Phosphorylation sites in human MIA PaCa-2 pancreatic cancer spheroids during KRAS G12C inhibition with ARS-1620

MIA PaCa-2 is a pancreatic cancer cell line driven by a KRAS G12C mutation. ARS-1620 binds covalently to the mutant cysteine in the switch-II pocket of GDP-bound KRAS G12C, trapping the oncoprotein in its inactive state and sparing wild-type KRAS. The cells were adapted to 3D growth in ultra-low attachment plates and then given vehicle (DMSO) or 3.3 µM ARS-1620 for 6, 24 or 72 hours. Phosphopeptides were enriched by immobilized metal affinity chromatography and quantified label-free.

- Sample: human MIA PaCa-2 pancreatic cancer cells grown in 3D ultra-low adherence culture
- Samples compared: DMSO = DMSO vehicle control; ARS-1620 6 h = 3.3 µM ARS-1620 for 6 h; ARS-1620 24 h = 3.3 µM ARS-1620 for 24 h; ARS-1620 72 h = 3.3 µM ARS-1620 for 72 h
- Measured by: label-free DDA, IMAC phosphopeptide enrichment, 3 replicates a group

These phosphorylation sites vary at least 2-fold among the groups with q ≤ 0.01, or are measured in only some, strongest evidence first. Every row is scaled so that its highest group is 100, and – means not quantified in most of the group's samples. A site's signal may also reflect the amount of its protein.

| gene name | residue | protein id | DMSO | ARS-1620 6 h | ARS-1620 24 h | ARS-1620 72 h |
| --- | --- | --- | --- | --- | --- | --- |
| BCLAF1 | S264 | Q9NYF8 | – | – | <1 | 100 |
| CDK12 | S332 | Q9NYV4 | 100 | 95 | 7 | 64 |
| NCL | S580 | P19338 | 9 | 20 | 100 | 33 |
| AHNAK | S135 | Q09666 | 100 | 13 | 40 | 53 |
| TPR | S2155 | P12270 | 94 | 14 | 60 | 100 |
| SRSF7 | S192 | Q16629 | 17 | 21 | 100 | 27 |
| POU2F1 | S278 | P14859 | 12 | 25 | 100 | 43 |
| RBBP7 | S3 | Q16576 | 12 | 31 | 100 | 36 |
| KRT8 | S258 | P05787 | 13 | 13 | 100 | 85 |
| CDK1/CDK2 | T14 | P06493 | 40 | 18 | 16 | 100 |
| NOP2 | S732 | P46087 | 40 | 45 | – | 100 |

Few sites shift over the time course. Several that do belong to nuclear RNA-processing and chromatin proteins (SRSF7, nucleolin, RBBP7, POU2F1), and each of these peaks at 24 h. The inhibitory T14 site shared by CDK1 and CDK2 is highest at 72 h.